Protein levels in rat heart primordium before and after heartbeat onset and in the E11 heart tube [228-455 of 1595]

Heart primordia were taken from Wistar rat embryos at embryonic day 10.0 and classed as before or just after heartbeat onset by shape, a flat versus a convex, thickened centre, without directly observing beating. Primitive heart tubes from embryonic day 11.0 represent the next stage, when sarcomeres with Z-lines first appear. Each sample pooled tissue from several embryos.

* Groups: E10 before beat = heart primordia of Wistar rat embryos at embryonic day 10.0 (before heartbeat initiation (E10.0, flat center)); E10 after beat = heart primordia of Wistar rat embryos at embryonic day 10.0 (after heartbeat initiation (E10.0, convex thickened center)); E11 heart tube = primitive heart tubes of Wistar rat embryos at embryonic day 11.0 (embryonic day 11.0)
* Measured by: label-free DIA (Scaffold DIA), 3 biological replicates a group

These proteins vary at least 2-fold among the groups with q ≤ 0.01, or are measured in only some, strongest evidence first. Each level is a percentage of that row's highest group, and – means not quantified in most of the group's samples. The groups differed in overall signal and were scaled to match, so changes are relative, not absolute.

Multimerin 2 (Mmrn2): E10 before beat = 12, E10 after beat = 14, E11 heart tube = 100; Plastin-3 (Pls3): E10 before beat = 86, E10 after beat = 100, E11 heart tube = 14; Endoglin (Eng): E10 before beat = 7, E10 after beat = 4, E11 heart tube = 100; FRY-like transcription coactivator (Fryl): E10 before beat = 14, E10 after beat = 20, E11 heart tube = 100; MTSS I-BAR domain-containing 1 (Mtss1): E10 before beat = 8, E10 after beat = 8, E11 heart tube = 100; Cell division cycle-associated protein 7 (Cdca7): E10 before beat = 100, E10 after beat = 86, E11 heart tube = 14; CD99 molecule (Xg blood group) (Cd99): E10 before beat = 7, E10 after beat = 15, E11 heart tube = 100; Xin actin-binding repeat-containing 1 (Xirp1): E10 before beat = 15, E10 after beat = 3, E11 heart tube = 100; Zinc finger protein, multitype 2 (Zfpm2): E10 before beat = 2, E10 after beat = 14, E11 heart tube = 100; Sarcolemmal membrane-associated protein (Slmap): E10 before beat = 15, E10 after beat = 14, E11 heart tube = 100; Family with sequence similarity 49, member A (Fam49a): E10 before beat = 10, E10 after beat = 13, E11 heart tube = 100; Kinase D-interacting substrate of 220 kDa (Kidins220): E10 before beat = 15, E10 after beat = 14, E11 heart tube = 100; Phosphoglucomutase-like protein 5 (Pgm5): E10 before beat = 4, E10 after beat = 6, E11 heart tube = 100.
Serine protease 23 (Prss23): E10 before beat = 8, E10 after beat = 10, E11 heart tube = 100; cGMP-dependent 3',5'-cyclic phosphodiesterase (Pde2a): E10 before beat = –, E10 after beat = 4, E11 heart tube = 100; Early endosome antigen 1 (Eea1): E10 before beat = 13, E10 after beat = 16, E11 heart tube = 100; CECR2, histone acetyl-lysine reader (Cecr2): E10 before beat = 100, E10 after beat = 96, E11 heart tube = 5; 5-oxoprolinase (Oplah): E10 before beat = 14, E10 after beat = 11, E11 heart tube = 100; Y box-binding protein 2 (Ybx2): E10 before beat = 100, E10 after beat = 87, E11 heart tube = 17; Gap junction alpha-1 protein (Gja1): E10 before beat = 100, E10 after beat = 87, E11 heart tube = 12; DEP domain containing 1B (Predicted), isoform CRA_a (Depdc1b): E10 before beat = 100, E10 after beat = 66, E11 heart tube = 5; Zc4h2 protein (Zc4h2): E10 before beat = 94, E10 after beat = 100, E11 heart tube = 11; Ectonucleotide pyrophosphatase/phosphodiesterase family member 3 (Enpp3): E10 before beat = 100, E10 after beat = 95, E11 heart tube = 17; Latent-transforming growth factor beta-binding protein 1 (Ltbp1): E10 before beat = 10, E10 after beat = 15, E11 heart tube = 100; Secreted phosphoprotein 24 (Spp2): E10 before beat = 14, E10 after beat = 13, E11 heart tube = 100; Cellular retinoic acid-binding protein 1 (Crabp1): E10 before beat = 74, E10 after beat = 100, E11 heart tube = 11.
TBC1 domain family, member 4 (Tbc1d4): E10 before beat = 11, E10 after beat = 14, E11 heart tube = 100; Ankyrin repeat domain 44 (Ankrd44): E10 before beat = 6, E10 after beat = 6, E11 heart tube = 100; Transmembrane protein 65 (Tmem65): E10 before beat = 9, E10 after beat = 15, E11 heart tube = 100; Phytanoyl-CoA dioxygenase, peroxisomal (Phyh): E10 before beat = 15, E10 after beat = 13, E11 heart tube = 100; Anoctamin (Ano10): E10 before beat = 5, E10 after beat = 11, E11 heart tube = 100; DEAD (Asp-Glu-Ala-Asp) box polypeptide 58 (Predicted) (Ddx58): E10 before beat = 100, E10 after beat = 74, E11 heart tube = 7; Chromodomain helicase DNA-binding protein 1-like (Chd1l): E10 before beat = 91, E10 after beat = 100, E11 heart tube = 18; A-kinase anchor protein 2 (Akap2): E10 before beat = 21, E10 after beat = 23, E11 heart tube = 100; Inositol 1,4,5-trisphosphate-gated calcium channel ITPR3 (Itpr3): E10 before beat = 100, E10 after beat = 77, E11 heart tube = 8; Glioblastoma amplified sequence (Nipsnap2): E10 before beat = 14, E10 after beat = 14, E11 heart tube = 100; Lysine demethylase 2B (Kdm2b): E10 before beat = 95, E10 after beat = 100, E11 heart tube = 16; alanine transaminase (Gpt2): E10 before beat = 99, E10 after beat = 100, E11 heart tube = 16; Cytoplasmic dynein 2 heavy chain 1 (Dync2h1): E10 before beat = 100, E10 after beat = 86, E11 heart tube = 5.
Non-specific serine/threonine protein kinase (Mast4): E10 before beat = 11, E10 after beat = 13, E11 heart tube = 100; Hyaluronan and proteoglycan link protein 1 (Hapln1): E10 before beat = 20, E10 after beat = 19, E11 heart tube = 100; Arsenite methyltransferase (As3mt): E10 before beat = 19, E10 after beat = 16, E11 heart tube = 100; Receptor tyrosine-protein kinase erbB-2 (Erbb2): E10 before beat = 18, E10 after beat = 22, E11 heart tube = 100; High affinity cGMP-specific 3',5'-cyclic phosphodiesterase 9A (Pde9a): E10 before beat = 9, E10 after beat = 12, E11 heart tube = 100; Progressive external ophthalmoplegia 1 homolog (Human) (Predicted) (Twnk): E10 before beat = 71, E10 after beat = 100, E11 heart tube = 6; Rhophilin, Rho GTPase binding protein 2 (Predicted) (Rhpn2): E10 before beat = 100, E10 after beat = 78, E11 heart tube = 4; Phosphatase and actin regulator 2 (Phactr2): E10 before beat = –, E10 after beat = 2, E11 heart tube = 100; 60 kDa lysophospholipase (Aspg): E10 before beat = 72, E10 after beat = 100, E11 heart tube = 9; Basal cell adhesion molecule (Bcam): E10 before beat = 20, E10 after beat = 22, E11 heart tube = 100; Motile sperm domain-containing protein 1 (Mospd1): E10 before beat = 11, E10 after beat = 13, E11 heart tube = 100; Pleckstrin homology and RhoGEF domain-containing G3 (Plekhg3): E10 before beat = 100, E10 after beat = 68, E11 heart tube = 4; ADP/ATP translocase 1 (Slc25a4): E10 before beat = 18, E10 after beat = 20, E11 heart tube = 100.
Nuclear receptor coactivator (Ncoa1): E10 before beat = 35, E10 after beat = 4, E11 heart tube = 100; Similar to AI661453 protein (RGD1561662): E10 before beat = 100, E10 after beat = 100, E11 heart tube = 4; Germ cell-less 1, spermatogenesis-associated (Gmcl1): E10 before beat = 54, E10 after beat = 100, E11 heart tube = 11; Endomucin (Emcn): E10 before beat = 13, E10 after beat = 13, E11 heart tube = 100; Caveolae-associated protein 2 (Cavin2): E10 before beat = 12, E10 after beat = –, E11 heart tube = 100; Sprouty RTK signaling antagonist 4 (Spry4): E10 before beat = 3, E10 after beat = 12, E11 heart tube = 100; Thiosulfate sulfurtransferase/rhodanese-like domain-containing protein 2 (Tstd2): E10 before beat = 89, E10 after beat = 100, E11 heart tube = 11; Myocyte-specific enhancer factor 2C (Mef2c): E10 before beat = 10, E10 after beat = 13, E11 heart tube = 100; Serine/threonine-protein phosphatase 2A 56 kDa regulatory subunit (Ppp2r5a): E10 before beat = 22, E10 after beat = 25, E11 heart tube = 100; Plakophilin-2 (Pkp2): E10 before beat = 19, E10 after beat = 21, E11 heart tube = 100; Complement C3 (C3): E10 before beat = 100, E10 after beat = 82, E11 heart tube = 10; Hyaluronoglucosaminidase (Cemip2): E10 before beat = 18, E10 after beat = 20, E11 heart tube = 100; Transcription elongation factor A (SII), 3 (Tcea3): E10 before beat = 9, E10 after beat = 10, E11 heart tube = 100.
Acyl-coenzyme A thioesterase 1 (Acot1): E10 before beat = 94, E10 after beat = 100, E11 heart tube = 6; Platelet endothelial cell adhesion molecule (Pecam1): E10 before beat = 9, E10 after beat = 17, E11 heart tube = 100; Embigin (Emb): E10 before beat = 100, E10 after beat = 82, E11 heart tube = 14; Isocitrate dehydrogenase [NADP], mitochondrial (Idh2): E10 before beat = 17, E10 after beat = 19, E11 heart tube = 100; Electron transfer flavoprotein-ubiquinone oxidoreductase, mitochondrial (Etfdh): E10 before beat = 19, E10 after beat = 20, E11 heart tube = 100; Transmembrane and coiled-coil domain family 1 (Tmcc1): E10 before beat = 2, E10 after beat = 67, E11 heart tube = 100; Protein phosphatase 1, regulatory subunit 13-like (Ppp1r13l): E10 before beat = 19, E10 after beat = 24, E11 heart tube = 100; 6-phosphofructo-2-kinase/fructose-2,6-bisphosphatase 4 (Pfkfb4): E10 before beat = 90, E10 after beat = 100, E11 heart tube = 4; Disks large homolog 3 (Dlg3): E10 before beat = 90, E10 after beat = 100, E11 heart tube = 10; Neuropilin-2 (Nrp2): E10 before beat = 87, E10 after beat = 100, E11 heart tube = 5; Cell surface glycoprotein MUC18 (Mcam): E10 before beat = 14, E10 after beat = 16, E11 heart tube = 100; Insulin-like growth factor 2 (Igf2): E10 before beat = 18, E10 after beat = 15, E11 heart tube = 100; Inositol 1,4,5-trisphosphate-gated calcium channel ITPR1 (Itpr1): E10 before beat = 13, E10 after beat = 16, E11 heart tube = 100.
EPS8-like 2 (Eps8l2): E10 before beat = 94, E10 after beat = 100, E11 heart tube = 5; E3 ubiquitin-protein ligase TRIM71 (Trim71): E10 before beat = 100, E10 after beat = 100, E11 heart tube = 23; Tetratricopeptide repeat domain 21B (Ttc21b): E10 before beat = 100, E10 after beat = 100, E11 heart tube = 16; Nidogen-1 (Nid1): E10 before beat = 21, E10 after beat = 24, E11 heart tube = 100; Cysteine and glycine-rich protein 1 (Csrp1): E10 before beat = 18, E10 after beat = 19, E11 heart tube = 100; COUP transcription factor 2 (Nr2f2): E10 before beat = 5, E10 after beat = 3, E11 heart tube = 100; Fermitin family member 3 (Fermt3): E10 before beat = 13, E10 after beat = 13, E11 heart tube = 100; Activin receptor type-2B (Acvr2b): E10 before beat = 93, E10 after beat = 100, E11 heart tube = 12; Stabilin 1 (Stab1): E10 before beat = 14, E10 after beat = 22, E11 heart tube = 100; Heparan sulfate proteoglycan 2 (Hspg2): E10 before beat = 26, E10 after beat = 23, E11 heart tube = 100; UAP56-interacting factor (Fyttd1): E10 before beat = 24, E10 after beat = 28, E11 heart tube = 100; SUN domain-containing ossification factor (Suco): E10 before beat = 11, E10 after beat = 32, E11 heart tube = 100; Glycogen [starch] synthase, muscle (Gys1): E10 before beat = 20, E10 after beat = 24, E11 heart tube = 100.
Obscurin-like protein 1 (Obsl1): E10 before beat = 21, E10 after beat = 21, E11 heart tube = 100; Signal-induced proliferation-associated 1-like protein 2 (Sipa1l2): E10 before beat = 5, E10 after beat = 10, E11 heart tube = 100; RAB11 family-interacting protein 5 (Rab11fip5): E10 before beat = 23, E10 after beat = 8, E11 heart tube = 100; HECT-type E3 ubiquitin transferase (Hecw2): E10 before beat = 4, E10 after beat = –, E11 heart tube = 100; Receptor-interacting serine/threonine-protein kinase 3 (Ripk3): E10 before beat = 15, E10 after beat = 10, E11 heart tube = 100; Pleckstrin homology domain-containing A7 (Plekha7): E10 before beat = 21, E10 after beat = 22, E11 heart tube = 100; MICAL-like protein 1 (Micall1): E10 before beat = 8, E10 after beat = 29, E11 heart tube = 100; Collagen alpha-1(II) chain (Col2a1): E10 before beat = 21, E10 after beat = 28, E11 heart tube = 100; Disco-interacting protein 2 homolog A (Dip2a): E10 before beat = 11, E10 after beat = 11, E11 heart tube = 100; Ankyrin repeat domain 27 (Ankrd27): E10 before beat = 100, E10 after beat = 91, E11 heart tube = 9; Fibrillin 2 (Fbn2): E10 before beat = 22, E10 after beat = 21, E11 heart tube = 100; Desmocollin 2 (Dsc2): E10 before beat = 14, E10 after beat = 14, E11 heart tube = 100; 3-hydroxy-3-methylglutaryl-coenzyme A reductase (Hmgcr): E10 before beat = 100, E10 after beat = 97, E11 heart tube = 12.
Short-chain specific acyl-CoA dehydrogenase, mitochondrial (Acads): E10 before beat = 29, E10 after beat = 20, E11 heart tube = 100; Serine/threonine-protein kinase PAK 1 (Pak1): E10 before beat = 100, E10 after beat = 91, E11 heart tube = 7; Aconitate hydratase, mitochondrial (Aco2): E10 before beat = 21, E10 after beat = 21, E11 heart tube = 100; Protein TANC1 (Tanc1): E10 before beat = 17, E10 after beat = 23, E11 heart tube = 100; Complement component factor h-like 1 (Cfhr1): E10 before beat = 96, E10 after beat = 100, E11 heart tube = 6; LIM and cysteine-rich domains 1 (Lmcd1): E10 before beat = 4, E10 after beat = –, E11 heart tube = 100; Tensin 1 (Tns1): E10 before beat = 20, E10 after beat = 17, E11 heart tube = 100; Myeloid-associated differentiation marker (Myadm): E10 before beat = 18, E10 after beat = 18, E11 heart tube = 100; Voltage-dependent L-type calcium channel subunit beta-2 (Cacnb2): E10 before beat = 11, E10 after beat = –, E11 heart tube = 100; Zinc finger protein 457-like (LOC100360380): E10 before beat = 6, E10 after beat = 11, E11 heart tube = 100; H(+)/Cl(-) exchange transporter 5 (Clcn5): E10 before beat = 22, E10 after beat = 23, E11 heart tube = 100; Intersectin 2 (Itsn2): E10 before beat = 10, E10 after beat = 19, E11 heart tube = 100; LOC687105 protein (Arhgef16): E10 before beat = 86, E10 after beat = 100, E11 heart tube = 13.
Zinc finger protein 462 (Zfp462): E10 before beat = 100, E10 after beat = 94, E11 heart tube = 24; Progranulin (Grn): E10 before beat = 25, E10 after beat = 13, E11 heart tube = 100; Stratifin (Sfn): E10 before beat = 100, E10 after beat = 88, E11 heart tube = 9; Adenine DNA glycosylase (Mutyh): E10 before beat = 71, E10 after beat = 100, E11 heart tube = 12; Adipocyte enhancer-binding protein 1 (Aebp1): E10 before beat = 29, E10 after beat = 18, E11 heart tube = 100; Sushi domain-containing 2 (Susd2): E10 before beat = 100, E10 after beat = 57, E11 heart tube = 11; SWI/SNF-related, matrix-associated, actin-dependent regulator of chromatin, subfamily c, member 2 (Smarcc2): E10 before beat = 13, E10 after beat = 21, E11 heart tube = 100; Iron-sulfur cluster assembly 1 homolog, mitochondrial (Isca1): E10 before beat = 24, E10 after beat = 27, E11 heart tube = 100; Retinol-binding protein 7 (Rbp7): E10 before beat = –, E10 after beat = 11, E11 heart tube = 100; Thrombospondin-4 (Thbs4): E10 before beat = 10, E10 after beat = 12, E11 heart tube = 100; Zinc finger protein, multitype 1 (Zfpm1): E10 before beat = 20, E10 after beat = 17, E11 heart tube = 100; F-box and leucine-rich repeat protein 19 (Fbxl19): E10 before beat = 95, E10 after beat = 100, E11 heart tube = 7; Fibrillin 1 (Fbn1): E10 before beat = 29, E10 after beat = 20, E11 heart tube = 100.
Nuclear RNA export factor 7 (Nxf7): E10 before beat = 100, E10 after beat = 69, E11 heart tube = 6; Prosaposin (Psap): E10 before beat = 15, E10 after beat = 17, E11 heart tube = 100; Ras-related protein Rab-12 (Rab12): E10 before beat = 22, E10 after beat = 25, E11 heart tube = 100; Microtubule-actin cross-linking factor 1 (Macf1): E10 before beat = 26, E10 after beat = 28, E11 heart tube = 100; Transforming growth factor-beta-induced protein ig-h3 (Tgfbi): E10 before beat = 13, E10 after beat = 8, E11 heart tube = 100; Protein phosphatase 1 regulatory subunit (Ppp1r12b): E10 before beat = 12, E10 after beat = 11, E11 heart tube = 100; Signal-induced proliferation-associated 1 (Sipa1): E10 before beat = 17, E10 after beat = 26, E11 heart tube = 100; Zinc finger protein 799 (Zfp799): E10 before beat = 100, E10 after beat = 86, E11 heart tube = 11; Transcription factor-binding to IGHM enhancer 3 (Tfe3): E10 before beat = 100, E10 after beat = 89, E11 heart tube = 9; Microtubule-associated protein 6 (Map6): E10 before beat = 94, E10 after beat = 100, E11 heart tube = 21; Reticulon-1 (Rtn1): E10 before beat = 86, E10 after beat = 100, E11 heart tube = 15; Receptor tyrosine kinase-like orphan receptor 1 (Ror1): E10 before beat = 100, E10 after beat = 85, E11 heart tube = 7; RNA-binding motif protein 38 (Rbm38): E10 before beat = 17, E10 after beat = 23, E11 heart tube = 100.
von Willebrand factor (Vwf): E10 before beat = 13, E10 after beat = 15, E11 heart tube = 100; Oxysterol-binding protein (Osbpl8): E10 before beat = 13, E10 after beat = 21, E11 heart tube = 100; Uncharacterized protein (F1M265): E10 before beat = 27, E10 after beat = 30, E11 heart tube = 100; Four and a half LIM domains protein 1 (Fhl1): E10 before beat = 26, E10 after beat = 23, E11 heart tube = 100; Metallothionein-2 (Mt2): E10 before beat = 100, E10 after beat = 59, E11 heart tube = 14; DEF6 guanine nucleotide exchange factor (Def6): E10 before beat = 16, E10 after beat = 11, E11 heart tube = 100; Plexin D1 (Plxnd1): E10 before beat = 20, E10 after beat = 23, E11 heart tube = 100; Cadherin-2 (Cdh2): E10 before beat = 26, E10 after beat = 30, E11 heart tube = 100; Erythrocyte membrane protein band 4.1-like 3 (Epb41l3): E10 before beat = 25, E10 after beat = 21, E11 heart tube = 100; LIM domain 7 (Lmo7): E10 before beat = 23, E10 after beat = 24, E11 heart tube = 100; Integrin subunit alpha 6 (Itga6): E10 before beat = 25, E10 after beat = 26, E11 heart tube = 100; Ig gamma-2A chain C region (Igg-2a): E10 before beat = 100, E10 after beat = 96, E11 heart tube = 15; SPARC-related modular calcium binding protein 1 (Smoc1): E10 before beat = 100, E10 after beat = 88, E11 heart tube = 11.
Uveal autoantigen with coiled-coil domains and ankyrin repeats (Uaca): E10 before beat = 25, E10 after beat = 26, E11 heart tube = 100; Regulator of microtubule dynamics protein 1 (Rmdn1): E10 before beat = 17, E10 after beat = 16, E11 heart tube = 100; Phosphatidylinositol glycan anchor biosynthesis, class Q (Pigq): E10 before beat = 7, E10 after beat = 9, E11 heart tube = 100; Family with sequence similarity 171, member A1 (Fam171a1): E10 before beat = 7, E10 after beat = 19, E11 heart tube = 100; Coatomer subunit zeta (Copz2): E10 before beat = 12, E10 after beat = 36, E11 heart tube = 100; Zinc finger protein 35 (Zfp35): E10 before beat = 8, E10 after beat = 7, E11 heart tube = 100; Lymphoid enhancer-binding factor 1 (Lef1): E10 before beat = 100, E10 after beat = 100, E11 heart tube = 14; A-kinase anchor protein 1, mitochondrial (Akap1): E10 before beat = 25, E10 after beat = 21, E11 heart tube = 100; Actin, alpha skeletal muscle (Acta1): E10 before beat = 6, E10 after beat = 19, E11 heart tube = 100; Alpha-2-macroglobulin receptor-associated protein (Lrpap1): E10 before beat = 100, E10 after beat = 89, E11 heart tube = 19; Electrogenic aspartate/glutamate antiporter SLC25A12, mitochondrial (Slc25a12): E10 before beat = 16, E10 after beat = 11, E11 heart tube = 100; Integrin subunit alpha 9 (Itga9): E10 before beat = 23, E10 after beat = 26, E11 heart tube = 100; DNA-binding protein SATB (Satb1): E10 before beat = 92, E10 after beat = 100, E11 heart tube = 10.
Zinc finger CCCH type-containing 3 (Zc3h3): E10 before beat = 64, E10 after beat = 100, E11 heart tube = 11; BMP-binding endothelial regulator (Bmper): E10 before beat = 10, E10 after beat = 8, E11 heart tube = 100; Assembly factor for spindle microtubules (Aspm): E10 before beat = 100, E10 after beat = 78, E11 heart tube = 10; Kinesin family member 13A (Kif13a): E10 before beat = 13, E10 after beat = 28, E11 heart tube = 100; Vang-like protein 2 (Vangl2): E10 before beat = 81, E10 after beat = 100, E11 heart tube = 17; Nephronectin (Npnt): E10 before beat = 17, E10 after beat = 11, E11 heart tube = 100; Lumican (Lum): E10 before beat = 20, E10 after beat = 14, E11 heart tube = 100; Homer protein homolog 2 (Homer2): E10 before beat = 14, E10 after beat = 19, E11 heart tube = 100; Ras interacting protein 1 (Predicted), isoform CRA_a (Rasip1): E10 before beat = 16, E10 after beat = 20, E11 heart tube = 100; Ankyrin 2 (Ank2): E10 before beat = 94, E10 after beat = 100, E11 heart tube = 12; Integrin alpha-1 (Itga1): E10 before beat = 12, E10 after beat = 14, E11 heart tube = 100; Keratin, type I cytoskeletal 18 (Krt18): E10 before beat = 100, E10 after beat = 99, E11 heart tube = 12; Proton-activated chloride channel (Pacc1): E10 before beat = 19, E10 after beat = 23, E11 heart tube = 100.
Gamma-adducin (Add3): E10 before beat = 29, E10 after beat = 35, E11 heart tube = 100; Zinc finger protein 28 (Zfp28): E10 before beat = –, E10 after beat = 10, E11 heart tube = 100; PDZ and LIM domain protein 4 (Pdlim4): E10 before beat = 100, E10 after beat = 95, E11 heart tube = 15; Kelch-like protein 21 (Klhl21): E10 before beat = 10, E10 after beat = 7, E11 heart tube = 100; Endonuclease (Endog): E10 before beat = 12, E10 after beat = 10, E11 heart tube = 100; Phosphoserine aminotransferase (Psat1): E10 before beat = 100, E10 after beat = 91, E11 heart tube = 29; HSPB1-associated protein 1 (Hspbap1): E10 before beat = 100, E10 after beat = 94, E11 heart tube = 31; Protein Smaug homolog 1 (Samd4a): E10 before beat = –, E10 after beat = 12, E11 heart tube = 100; Sodium-coupled neutral amino acid transporter 7 (Slc38a7): E10 before beat = 100, E10 after beat = 86, E11 heart tube = 17; Intracellular hyaluronan-binding protein 4 (Habp4): E10 before beat = 20, E10 after beat = 7, E11 heart tube = 100; Adenosine kinase (Adk): E10 before beat = 36, E10 after beat = 31, E11 heart tube = 100; Par-6 family cell polarity regulator gamma (Pard6g): E10 before beat = 91, E10 after beat = 100, E11 heart tube = 17; Mitogen-activated protein kinase kinase kinase 20 (Map3k20): E10 before beat = 19, E10 after beat = 12, E11 heart tube = 100.
Xanthine dehydrogenase/oxidase (Xdh): E10 before beat = 100, E10 after beat = 86, E11 heart tube = 19; LIM and calponin homology domains 1 (Limch1): E10 before beat = 24, E10 after beat = 30, E11 heart tube = 100; Protein THEM6 (Them6): E10 before beat = 96, E10 after beat = 100, E11 heart tube = 15; Unconventional myosin-Ic (Myo1c): E10 before beat = 26, E10 after beat = 30, E11 heart tube = 100; Folate receptor 1 (Adult), isoform CRA_b (Folr1): E10 before beat = 100, E10 after beat = 50, E11 heart tube = 12; Zinc finger protein 646 (Zfp646): E10 before beat = 77, E10 after beat = 100, E11 heart tube = 15; Myocyte-specific enhancer factor 2D (Mef2d): E10 before beat = 19, E10 after beat = 25, E11 heart tube = 100; CD9 antigen (Cd9): E10 before beat = 6, E10 after beat = 26, E11 heart tube = 100; [Histone H3]-trimethyl-L-lysine(4) demethylase (Kdm5b): E10 before beat = 90, E10 after beat = 100, E11 heart tube = 27; Similar to BH3-only member B protein (Predicted) (Wwc2): E10 before beat = 25, E10 after beat = 20, E11 heart tube = 100; Protein disulfide isomerase Creld1 (Creld1): E10 before beat = 22, E10 after beat = 18, E11 heart tube = 100; Dmx-like 2 (Dmxl2): E10 before beat = 6, E10 after beat = 9, E11 heart tube = 100; RNA-binding protein 20 (Rbm20): E10 before beat = 7, E10 after beat = 17, E11 heart tube = 100.
RAS protein activator-like 2 (Rasal2): E10 before beat = 21, E10 after beat = 25, E11 heart tube = 100; E3 ubiquitin-protein ligase UHRF1 (Uhrf1): E10 before beat = 96, E10 after beat = 100, E11 heart tube = 29; Similar to Protein Njmu-R1 (RGD1310429): E10 before beat = 21, E10 after beat = 17, E11 heart tube = 100; Similar to RIKEN cDNA 2210416J16 (Predicted), isoform CRA_b (Tmem70): E10 before beat = 27, E10 after beat = 27, E11 heart tube = 100; Protein kinase C alpha type (Prkca): E10 before beat = 16, E10 after beat = 11, E11 heart tube = 100; Peripherin (Prph): E10 before beat = –, E10 after beat = 6, E11 heart tube = 100; Glutathione S-transferase, theta 3 (Gstt3): E10 before beat = 100, E10 after beat = 99, E11 heart tube = 16; Spectrin beta chain (Sptbn1): E10 before beat = 32, E10 after beat = 34, E11 heart tube = 100; Tyrosine-protein kinase Lyn (Lyn): E10 before beat = 22, E10 after beat = 29, E11 heart tube = 100; Electron transfer flavoprotein subunit alpha, mitochondrial (Etfa): E10 before beat = 31, E10 after beat = 29, E11 heart tube = 100; Zinc finger protein 347 (Zfp347): E10 before beat = 7, E10 after beat = 9, E11 heart tube = 100; DnaJ heat shock protein family (Hsp40) member B5 (Dnajb5): E10 before beat = 17, E10 after beat = 12, E11 heart tube = 100; Tetratricopeptide repeat domain 7B (Ttc7b): E10 before beat = 5, E10 after beat = 8, E11 heart tube = 100.
Islet cell autoantigen 1 (Ica1): E10 before beat = 9, E10 after beat = 7, E11 heart tube = 100; Lysosomal phospholipase A and acyltransferase (Pla2g15): E10 before beat = 91, E10 after beat = 100, E11 heart tube = 21; Major prion protein (Prnp): E10 before beat = 22, E10 after beat = 16, E11 heart tube = 100; Sodium/potassium-transporting ATPase subunit alpha-1 (Atp1a1): E10 before beat = 32, E10 after beat = 32, E11 heart tube = 100; Spermatid perinuclear RNA-binding protein (Strbp): E10 before beat = 100, E10 after beat = 95, E11 heart tube = 33; CD59 glycoprotein (Cd59): E10 before beat = 29, E10 after beat = 22, E11 heart tube = 100; Alpha-ketoglutarate-dependent dioxygenase alkB homolog 3 (Alkbh3): E10 before beat = 33, E10 after beat = 13, E11 heart tube = 100.